# Mouse NIH 3T3 fibroblasts in soft or stiff 3D collagen gels under normoxia or anoxia

NIH 3T3 mouse fibroblasts were grown embedded in three-dimensional collagen type I matrices of low or high fibre density, giving soft or stiff gels, and kept either at normal oxygen or without oxygen. Cells were released from the gels with collagenase and their whole proteomes compared. Lack of oxygen stabilises hypoxia-inducible factors, which switch on glycolysis, glucose uptake and collagen-modifying enzymes. Denser matrices also change how fibroblasts sense mechanical load and remodel their surroundings.

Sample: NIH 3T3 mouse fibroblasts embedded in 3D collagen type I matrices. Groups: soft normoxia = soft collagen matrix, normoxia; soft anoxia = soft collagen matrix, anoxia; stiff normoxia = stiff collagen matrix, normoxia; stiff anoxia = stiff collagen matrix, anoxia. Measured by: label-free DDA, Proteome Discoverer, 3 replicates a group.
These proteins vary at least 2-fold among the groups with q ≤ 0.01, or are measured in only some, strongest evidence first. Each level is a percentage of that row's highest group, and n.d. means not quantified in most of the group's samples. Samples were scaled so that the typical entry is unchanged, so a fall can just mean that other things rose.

| Gene name | soft normoxia | soft anoxia | stiff normoxia | stiff anoxia |
| --- | --- | --- | --- | --- |
| Ero1a | 17 | 86 | 21 | 100 |
| Txnip | n.d. | 100 | 6 | 83 |
| Ftl1 | 19 | 97 | 17 | 100 |
| Ube2j1 | 77 | 9 | 99 | 100 |
| Plod2 | 20 | 95 | 26 | 100 |
| Kdm4b | 6 | 100 | 6 | 69 |
| Slc2a1 | 19 | 71 | 28 | 100 |
| Fth1 | 26 | 100 | 28 | 100 |
| Fbln2 | 7 | 44 | 79 | 100 |
| Bnip3 | 19 | 100 | 11 | 80 |
| Pfkp | 26 | 92 | 35 | 100 |
| Hk2 | 36 | 100 | 40 | 90 |
| Ndrg1 | 33 | 100 | 35 | 96 |
| Fads3 | 14 | 69 | 14 | 100 |
| Scd2 | 20 | 100 | 23 | 77 |
| Cic | 97 | 97 | 100 | 22 |
| Fn1 | 40 | 82 | 53 | 100 |
| Gys1 | 34 | 100 | 39 | 93 |
| Kif1c | 18 | 74 | 100 | 11 |
| Higd1a | 21 | 100 | 29 | 99 |
| Sqle | 30 | 100 | 34 | 73 |
| Fmod | 13 | 15 | 61 | 100 |
| Fam162a | 42 | 100 | 40 | 99 |
| Anxa8 | 30 | 49 | 79 | 100 |
| Slc1a4 | 18 | 72 | 52 | 100 |
| Hmox1 | 35 | 78 | 46 | 100 |
| Ndufa4 | 100 | 39 | 86 | 43 |
| Tmem97 | 96 | 100 | 34 | 98 |
| Lox | 35 | 65 | 38 | 100 |
| P4ha2 | 50 | 100 | 58 | 97 |
| Klc1 | 37 | 100 | 37 | 78 |
| Gbe1 | 43 | 100 | 48 | 97 |
| C3 | 100 | 51 | 58 | 28 |
| Dcn | 38 | 36 | 62 | 100 |
| Pgm1 | 50 | 100 | 51 | 89 |
| Alas1 | 38 | 100 | 27 | 88 |
| Lgmn | 55 | 36 | 100 | 75 |
| Ccny | 42 | 100 | 36 | 92 |
| Ptgs2 | 37 | 56 | 55 | 100 |
| Col6a1 | 42 | 43 | 79 | 100 |
| Vma22 | 30 | 59 | 69 | 100 |
| Ccdc43 | 35 | 81 | 95 | 100 |
| Nck1 | 43 | 98 | 40 | 100 |
| Acox1 | 45 | 97 | 72 | 100 |
| Msmo1 | 60 | 100 | 46 | 79 |
| Pdk1 | 68 | 100 | 49 | 94 |
| Bgn | 55 | 48 | 100 | 67 |
| Kdm4a | 53 | 96 | 50 | 100 |

Classic hypoxia-inducible factor targets, including Ero1a, Bnip3, Slc2a1, Hk2, Pfkp, Ndrg1, P4ha2 and Higd1a, are highest under anoxia in both soft and stiff gels. The respiratory subunit Ndufa4 is lower under anoxia. Extracellular matrix proteins such as fibulin-2, fibromodulin and collagen VI, together with annexin A8, are highest in the stiff matrices and peak when stiffness and anoxia are combined.